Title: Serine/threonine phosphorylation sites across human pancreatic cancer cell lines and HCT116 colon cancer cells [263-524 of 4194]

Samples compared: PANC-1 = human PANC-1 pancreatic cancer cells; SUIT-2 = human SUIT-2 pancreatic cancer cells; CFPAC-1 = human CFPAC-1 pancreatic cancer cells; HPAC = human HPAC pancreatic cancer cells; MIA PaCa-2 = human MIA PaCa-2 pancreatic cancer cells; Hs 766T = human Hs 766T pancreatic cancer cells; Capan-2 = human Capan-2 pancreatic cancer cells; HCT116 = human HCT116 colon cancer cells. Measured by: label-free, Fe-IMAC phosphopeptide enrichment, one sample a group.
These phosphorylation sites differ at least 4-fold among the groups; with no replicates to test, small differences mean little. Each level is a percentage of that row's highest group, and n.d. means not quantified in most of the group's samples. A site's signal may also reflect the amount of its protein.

gene_name,residue,protein_id,PANC-1,SUIT-2,CFPAC-1,HPAC,MIA PaCa-2,Hs 766T,Capan-2,HCT116
CLDN11,S198,O75508,1,n.d.,51,n.d.,45,100,17,n.d.
MPRIP,S993,Q6WCQ1,16,49,33,36,100,49,13,3
NCK1,S85,P16333,17,17,100,28,31,33,24,16
LIMA1,S15,Q9UHB6,13,18,75,n.d.,13,12,100,3
OSBPL3,S304,Q9H4L5,17,36,52,81,96,41,100,20
PHRF1,S915,Q9P1Y6,100,3,25,47,65,58,83,67
ESF1,S153,Q9H501,44,45,9,9,61,44,31,100
MKI67,S584,P46013,6,7,6,100,7,24,4,8
IRS2,S391,Q9Y4H2,5,49,40,100,31,24,35,5
PALM2AKAP2,S979,Q9Y2D5,n.d.,n.d.,n.d.,n.d.,21,100,n.d.,n.d.
AKAP12,S1331,Q02952,25,21,18,2,30,n.d.,11,100
PFKFB2,S493,O60825,6,1,5,7,13,100,16,2
IRS2,S577,Q9Y4H2,6,27,17,100,15,32,21,5
CD2BP2,S195,O95400,77,75,26,n.d.,84,<1,66,100
NOP58,S514,Q9Y2X3,61,74,12,20,100,80,41,91
CAV2,S23,P51636,85,71,31,33,100,86,24,9
IRF2BPL,S547,Q9H1B7,34,34,33,18,19,26,78,100
PLEKHG2,S1049,Q9H7P9,100,3,2,2,n.d.,1,1,n.d.
SLTM,S553,Q9NWH9,60,29,47,51,24,1,31,100
CANX,S564,P27824,53,49,100,31,22,35,42,24
LMO7,S1423,Q8WWI1,2,7,50,100,9,17,32,4
RPS6,S236,P62753,47,38,19,11,17,73,54,100
AHNAK,S210,Q09666,29,13,100,47,26,30,17,n.d.
RRM2,S20,P31350,100,65,11,11,21,52,12,15
TJP3,S591,O95049,n.d.,2,17,72,6,n.d.,100,17
CDC42EP4,S292 and/or S295,Q9H3Q1,48,12,100,72,6,23,43,5
VASH2,S272,Q86V25,42,53,9,17,100,62,27,70
DBNL,T291,Q9UJU6,27,14,9,12,19,100,96,21
VDAC1,S104,P21796,84,100,59,30,54,22,26,28
KIF13B,S1644,Q9NQT8,<1,31,84,100,10,22,21,2
KIF13B,S1381,Q9NQT8,n.d.,22,72,100,n.d.,15,n.d.,5
RALY,S295,Q9UKM9,60,87,100,72,91,68,60,9
ETV6,S22,P41212,5,12,15,100,n.d.,n.d.,56,n.d.
DAP,S51,P51397,19,13,5,59,33,100,45,6
MARCKSL1,S22,P49006,33,55,16,6,18,21,25,100
RPS6,S235 and/or S240,P62753,13,5,8,3,5,100,12,52
HACD3,S114,Q9P035,100,32,75,74,33,12,47,67
AHNAK,S216,Q09666,82,28,100,49,62,29,50,3
CTNND1,S288,O60716,11,n.d.,55,87,6,29,100,48
ABLIM1,S431,O14639,100,23,44,42,9,79,38,37
LRWD1,S243,Q9UFC0,42,100,10,20,55,30,29,50
EPB41L1,S578,Q9H4G0,n.d.,12,19,45,5,100,28,2
TPX2,S738,Q9ULW0,25,37,18,8,51,100,38,38
NELFE,S115,P18615,39,30,39,20,n.d.,24,n.d.,100
VCL,S290,P18206,8,10,100,33,6,22,12,5
TERF2IP,S203,Q9NYB0,21,31,25,20,47,60,40,100
TJP1,S927,Q07157,n.d.,36,100,47,5,6,29,18
STUB1,S19,Q9UNE7,80,49,20,11,16,55,22,100
KRR1,S3,Q13601,70,33,16,37,55,24,16,100
PLEKHG2,S469,Q9H7P9,100,3,3,2,n.d.,n.d.,n.d.,1
LIMA1,S686,Q9UHB6,100,34,64,65,74,34,95,13
AHNAK,T490,Q09666,100,38,29,35,24,35,23,5
LARP1,S143,Q6PKG0,69,100,24,31,35,78,32,34
CGN,S137,Q9P2M7,n.d.,7,90,48,6,3,100,11
MAP2,S1782,P11137,6,n.d.,6,4,9,100,9,13
MAP2,S1790,P11137,13,n.d.,6,4,4,100,9,17
PDHA1/PDHA2,S293 and/or S300,P08559,10,85,50,100,76,6,41,20
NFATC2,S236,Q13469,2,n.d.,13,8,1,100,15,n.d.
EPB41L1,S648 and/or S650,Q9H4G0,n.d.,17,39,82,9,100,26,3
HDGFL2,S366 and/or S369 and/or S370,Q7Z4V5,22,52,36,52,68,53,100,61
AHNAK,T4766,Q09666,100,20,10,8,20,4,2,2
EPS8L2,S570,Q9H6S3,41,9,80,100,40,20,88,56
SRRM1,S725 and/or T727,Q8IYB3,22,74,100,77,83,67,82,89
EEF2,T57,P13639,70,6,22,28,100,90,76,18
AHNAK,S5762,Q09666,100,n.d.,n.d.,n.d.,n.d.,n.d.,n.d.,3
PGK1,S203,P00558,64,36,100,35,19,27,25,23
ITPRID2,S668,P28290,15,24,20,7,13,n.d.,20,100
ARK2N,S66,Q96B23,26,41,62,46,52,27,22,100
AKAP12,S1395,Q02952,18,11,17,n.d.,30,n.d.,n.d.,100
HNRNPUL2,S228,Q1KMD3,n.d.,1,100,n.d.,5,3,6,78
LSR,S493,Q86X29,6,9,26,100,3,n.d.,38,47
HECW1,Y1151 and/or T1154,Q76N89,18,32,6,17,88,9,38,100
DSP,S22,P15924,1,8,100,84,3,5,60,28
HNRNPA1,S2,P09651,21,25,53,100,34,22,49,62
BAG3,S289,O95817,99,68,100,21,15,90,21,14
MAP1B,S1501,P46821,68,31,100,15,<1,9,3,3
LMNA,S22,P02545,21,21,50,15,n.d.,100,28,27
EIF4EBP1,T68,Q13541,46,n.d.,26,37,n.d.,100,n.d.,12
SEC62,T375,Q99442,37,32,91,46,33,39,100,22
SKIC2,S256,Q15477,100,71,66,49,61,78,53,6
TRIP10,S299,Q15642,51,27,17,100,35,51,20,16
KRT8,S43,P05787,96,25,100,93,33,20,39,14
SLC38A1,S25 and/or S28,Q9H2H9,29,100,8,36,40,14,5,22
NPM1,T199,P06748,52,70,32,15,88,100,50,71
AHNAK,S5099,Q09666,61,32,100,61,25,31,9,1
PXN,S244,P49023,100,35,28,10,29,18,15,14
ARHGEF16,S230,Q5VV41,3,5,26,42,3,8,100,19
PHLDB2,S513,Q86SQ0,n.d.,14,23,22,100,64,13,13
KRT18,S30,P05783,n.d.,14,32,100,n.d.,18,16,n.d.
SLC4A7,S84,Q9Y6M7,58,100,6,34,10,12,7,13
CCDC6,S367,Q16204,19,n.d.,32,49,n.d.,53,100,41
MAPT,S519,P10636,n.d.,30,n.d.,n.d.,9,n.d.,13,100
TMPO,T74,P42166,57,30,69,100,21,9,42,40
SET,S7,Q01105,12,10,42,100,24,12,17,8
CARHSP1,S30 and/or S32,Q9Y2V2,52,36,42,23,21,34,100,6
RANBP1,T13 and/or S14,P43487,23,44,11,11,93,100,28,61
MAP2,T1605,P11137,16,n.d.,5,1,7,100,5,13
SLC4A7,S403,Q9Y6M7,69,100,4,21,14,15,6,15
CAV1,S2,Q03135,14,25,12,n.d.,100,87,4,5
AKT1S1,T246,Q96B36,80,31,10,64,37,46,39,100
SRRM2,S1318,Q9UQ35,14,21,21,68,100,75,18,17
TRIM28,S594,Q13263,55,55,18,69,45,54,38,100
STK10,T952,O94804,19,23,51,17,14,100,46,12
LIMA1,S604,Q9UHB6,47,53,100,56,41,40,78,18
LMO7,S1026,Q8WWI1,4,15,48,100,16,18,23,n.d.
BCAR3,S375,O75815,19,39,100,51,17,66,9,2
USO1,S48,O60763,n.d.,n.d.,n.d.,n.d.,1,100,n.d.,n.d.
PNKP,T118,Q96T60,22,41,29,100,23,12,57,33
EPB41L1,T580,Q9H4G0,n.d.,5,11,37,4,100,24,n.d.
RB1,S249,P06400,18,44,10,15,56,100,50,16
NCAPG,S973 and/or S975,Q9BPX3,45,58,21,47,100,73,80,66
NFIC,S323,P08651,37,55,16,17,100,43,35,57
ITGB4,S1517,P16144,6,n.d.,100,48,29,22,48,n.d.
TP53BP1,S294,Q12888,100,18,58,56,25,14,30,13
SEPTIN9,S30,Q9UHD8,32,10,18,18,26,88,100,58
RSF1,S1345,Q96T23,64,71,35,100,71,57,95,20
PRMT3,S25 and/or S27,O60678,100,74,34,25,74,48,15,91
GPRC5A,S345,Q8NFJ5,69,100,68,91,97,15,66,6
PRPSAP2,S227,O60256,80,42,21,43,35,19,38,100
TJP2,S398 and/or S400,Q9UDY2,<1,11,22,100,n.d.,4,n.d.,n.d.
HNRNPU,S271,Q00839,100,47,21,40,18,13,24,61
PLCD3,S496,Q8N3E9,14,45,24,86,54,100,33,22
PALM2AKAP2,S383,Q9Y2D5,8,32,38,37,30,100,13,18
NFATC2,S856,Q13469,n.d.,n.d.,n.d.,10,1,100,18,<1
MYO18A,S140,Q92614,61,53,100,45,57,13,33,20
TJP2,S415,Q9UDY2,6,9,18,100,26,10,57,4
AHNAK,S3412,Q09666,100,n.d.,30,18,48,n.d.,7,2
ZNF185,T447,O15231,11,n.d.,100,100,26,13,21,8
SEMA4B,S830,Q9NPR2,77,10,100,22,17,9,79,2
PKP2,S82,Q99959,n.d.,24,74,100,28,n.d.,57,12
TOP2A,S1247,P11388,59,34,100,12,29,n.d.,11,16
HMGA1,S36 and/or T53,P17096,23,39,66,11,100,22,61,97
LMO7,T956 and/or S960,Q8WWI1,6,4,51,100,7,18,19,n.d.
MAP1B,S614,P46821,100,42,30,4,n.d.,8,2,5
LIMA1,S374,Q9UHB6,100,39,33,13,98,26,45,13
TLE4,S208,Q04727,2,3,5,5,100,8,5,n.d.
LAD1,S38,O00515,n.d.,n.d.,100,17,n.d.,n.d.,15,18
PPP1R18,S145,Q6NYC8,43,59,59,22,24,100,5,9
AHNAK,S511,Q09666,85,48,100,82,42,74,49,8
PPP1R12A,T443,O14974,90,87,41,99,100,51,18,6
ZNF185,S453,O15231,12,n.d.,100,84,n.d.,17,21,n.d.
SRRM2,Y996,Q9UQ35,3,100,n.d.,79,87,n.d.,n.d.,n.d.
SPAG9,T217,O60271,100,45,34,13,11,6,16,8
TNS3,S874,Q68CZ2,100,41,14,7,18,21,26,n.d.
PCDH1,S984,Q08174,n.d.,25,34,69,18,100,92,9
MISP,S156,Q8IVT2,n.d.,n.d.,25,100,8,n.d.,n.d.,n.d.
PLEC,S4396,Q15149,33,39,68,100,33,81,56,8
TOR1AIP1,S156 and/or S157,Q5JTV8,38,26,25,45,20,35,100,35
CTNND1,S320,O60716,7,n.d.,100,63,7,20,66,82
DPYSL2,T509,Q16555,25,75,28,23,n.d.,100,16,15
MAP4,S1073,P27816,100,56,17,53,23,39,30,63
SIPA1L3,S1544,O60292,18,37,38,9,100,13,28,n.d.
PEA15,S116,Q15121,21,9,29,14,35,100,38,23
LARP1,S766 and/or S774,Q6PKG0,67,37,10,17,25,100,33,29
NBN,S432,O60934,46,62,9,21,100,59,67,14
AKAP12,S612,Q02952,100,61,29,2,57,n.d.,12,44
AHNAK,T5794,Q09666,100,37,29,33,46,23,22,3
SCAMP3,S76,O14828,100,48,87,41,31,25,55,63
NHSL3,S979,Q9P206,26,25,60,100,21,34,66,10
MARCKS,S170,P29966,31,22,13,10,28,100,16,3
IRS2,S306,Q9Y4H2,n.d.,69,32,100,24,25,24,n.d.
MAP3K20,S637,Q9NYL2,100,34,31,18,31,17,n.d.,31
PALM2AKAP2,S1009,Q9Y2D5,n.d.,46,34,n.d.,28,100,17,n.d.
PDLIM5,S111,Q96HC4,19,18,100,97,23,48,28,62
EMD,S171,P50402,100,21,n.d.,53,13,33,19,28
ASMTL,S239,O95671,35,45,13,15,n.d.,100,37,n.d.
HDGFL3,S121 and/or S122,Q9Y3E1,16,15,100,3,20,25,37,n.d.
CCDC86,S102,Q9H6F5,15,52,n.d.,15,69,83,27,100
ABLIM1,S655,O14639,100,43,37,47,12,68,73,38
CRACDL,S92,Q6NV74,4,n.d.,n.d.,n.d.,n.d.,100,5,n.d.
AKT1S1,S88,Q96B36,99,55,25,56,45,100,77,56
PSME2,S10,Q9UL46,62,100,79,55,13,28,74,21
TCOF1,S1228,Q13428,43,100,23,50,63,47,56,56
MAPT,S721,P10636,n.d.,25,4,2,9,n.d.,9,100
PPP1R12A,S445,O14974,83,81,46,91,100,51,19,6
PALM2AKAP2,S624,Q9Y2D5,6,25,42,34,25,100,13,24
NUFIP2,S629,Q7Z417,55,100,64,76,50,42,18,46
PCM1,S65,Q15154,16,52,46,45,34,98,49,100
LAD1,S177,O00515,n.d.,n.d.,100,14,n.d.,n.d.,34,10
PLEKHG2,T445 and/or S450,Q9H7P9,100,5,1,n.d.,n.d.,n.d.,n.d.,n.d.
RALY,T286,Q9UKM9,31,66,22,100,83,86,55,92
TNKS1BP1,S1666,Q9C0C2,33,38,70,53,37,100,35,15
FLNA,S2152,P21333,26,49,100,36,39,80,12,7
GORASP2,S451,Q9H8Y8,40,12,37,74,42,100,52,33
DTX3L,S9,Q8TDB6,42,27,100,89,18,99,93,18
ADAM9,T761,Q13443,7,22,100,19,n.d.,5,18,5
CTNND1,T869,O60716,13,n.d.,83,53,6,58,100,17
CIAPIN1,S183,Q6FI81,100,48,12,7,20,42,16,28
SLK,S779,Q9H2G2,17,42,66,100,10,30,32,3
PRKAR2B,S114,P31323,3,14,n.d.,54,7,n.d.,17,100
TNS3,S690,Q68CZ2,100,39,28,25,71,76,52,7
EGFR,T693,P00533,64,66,49,48,100,31,63,22
TJP2,S913,Q9UDY2,2,4,11,100,8,3,57,6
ANK1,S1686,P16157,21,26,16,4,n.d.,100,n.d.,n.d.
CDK1/CDK2/CDK3,T14,P06493,32,30,29,6,100,61,52,24
CDK7,S164,P50613,31,29,17,27,35,12,9,100
MAP4,T521,P27816,100,41,16,46,71,33,16,63
MAP1B,S1779 and/or S1782 and/or S1785,P46821,28,23,100,14,n.d.,10,4,3
CCDC86,S66,Q9H6F5,18,50,n.d.,13,66,98,29,100
LIMA1,S132,Q9UHB6,21,34,87,61,22,19,100,48
TMSB4X,S2,P62328,81,94,100,93,92,61,27,6
PCBP1,S173,Q15365,55,65,100,87,92,30,37,24
EIF4EBP2,T37,Q13542,23,22,27,41,23,96,100,72
PCDH7,S989,O60245,3,2,30,100,n.d.,n.d.,8,n.d.
SERBP1,S330,Q8NC51,43,19,27,13,13,100,5,63
KRT8,S35,P05787,100,n.d.,56,n.d.,23,24,42,n.d.
CTNND1,T177,O60716,n.d.,n.d.,18,7,2,10,100,5
RB1,S608,P06400,11,44,4,n.d.,47,100,42,15
RB1,S612,P06400,11,44,4,11,47,100,42,15
HLA-A,S352,P04439,13,n.d.,100,n.d.,8,4,n.d.,8
PRKAR1A,S83,P10644,47,20,24,14,37,48,34,100
SLC38A1,S56,Q9H2H9,20,100,4,43,64,14,6,31
MAP2,S1787,P11137,26,n.d.,5,3,12,100,8,23
CALD1,S789,Q05682,2,42,n.d.,n.d.,100,62,13,96
CCDC86,T65,Q9H6F5,18,51,n.d.,14,67,100,30,n.d.
NUCKS1,T179,Q9H1E3,34,39,32,18,69,100,100,55
EIF5B,S107,O60841,18,25,30,29,42,100,29,62
ERRFI1,S302,Q9UJM3,100,52,8,14,10,6,16,44
SSH3,S37,Q8TE77,30,19,36,100,11,18,41,17
MAK16,S197 and/or S200,Q9BXY0,21,100,15,n.d.,44,61,29,41
PLEC,S4406,Q15149,3,7,55,100,5,15,13,n.d.
PLEC,S4389,Q15149,48,38,37,100,19,33,31,14
EPS8L2,S480,Q9H6S3,n.d.,n.d.,100,n.d.,n.d.,n.d.,52,5
EPB41L2,S87,O43491,45,100,8,3,27,15,21,44
NECTIN1,S422,Q15223,n.d.,n.d.,n.d.,12,5,100,35,n.d.
MLF2,S238,Q15773,43,100,18,46,n.d.,40,47,n.d.
PGM2L1,S175,Q6PCE3,33,3,77,100,4,16,50,6
ITPRID2,S92,P28290,28,66,22,n.d.,15,36,44,100
FNBP1L,S295,Q5T0N5,27,21,47,100,26,32,n.d.,27
RTKN,S220,Q9BST9,100,49,57,23,41,3,19,45
UNC13D,S150,Q70J99,6,n.d.,34,18,100,n.d.,18,n.d.
MAP4,S941,P27816,100,65,22,61,34,71,35,64
MICALL1,S578,Q8N3F8,24,13,26,100,32,91,25,8
DPYSL3,T514,Q14195,n.d.,100,42,20,n.d.,n.d.,n.d.,n.d.
PLEKHG2,T1257 and/or S1261,Q9H7P9,100,n.d.,n.d.,7,n.d.,3,2,n.d.
PRKCI,T564,P41743,81,66,100,58,42,22,57,n.d.
DNAJB6,S277,O75190,100,21,14,26,53,44,24,40
TOP2B,S1581,Q02880,76,96,36,100,42,26,40,24
NFATC2,S759,Q13469,n.d.,1,7,8,1,100,n.d.,n.d.
PXN,S303,P49023,100,31,44,19,31,17,13,11
NHSL3,S862,Q9P206,23,15,73,79,19,38,100,11
NELFB,S557,Q8WX92,29,100,24,45,36,26,24,22
PRCC,S267,Q92733,64,57,67,100,78,33,45,17
TNKS1BP1,S836,Q9C0C2,37,12,51,19,39,100,16,25
AHNAK,S5782,Q09666,100,33,27,55,58,37,27,1
TJP2,S1067,Q9UDY2,n.d.,n.d.,27,100,28,19,65,9
ACSS2,S30,Q9NR19,30,33,100,64,9,58,84,59
SARG,S133,Q9BW04,n.d.,n.d.,55,100,12,3,n.d.,n.d.
CCDC9B,S201,Q6ZUT6,31,n.d.,100,32,n.d.,32,24,n.d.
AHNAK,S5077,Q09666,100,50,70,75,56,39,24,2
CAD,S1859,P27708,72,67,34,17,40,84,38,100
EGFR,S1026,P00533,42,35,26,22,100,11,n.d.,n.d.
STMN1,S25,P16949,32,35,100,48,30,18,30,41
TNS3,S776,Q68CZ2,42,49,75,46,76,100,55,10
PTPRK,S856,Q15262,39,35,100,49,n.d.,n.d.,8,3
GIT1,S385,Q9Y2X7,23,45,22,42,53,n.d.,26,100
KLC2,S609,Q9H0B6,n.d.,25,34,63,47,n.d.,n.d.,100
AKT1S1,S183,Q96B36,49,70,20,53,48,17,100,20
DSG2,S680,Q14126,3,4,100,53,16,7,42,10
KIAA1217,S361,Q5T5P2,37,16,56,26,17,100,48,n.d.
CHAMP1,S427 and/or S432 and/or S436,Q96JM3,25,72,14,29,92,86,75,100
EIF4G1,S1231,Q04637,25,50,54,39,39,100,51,74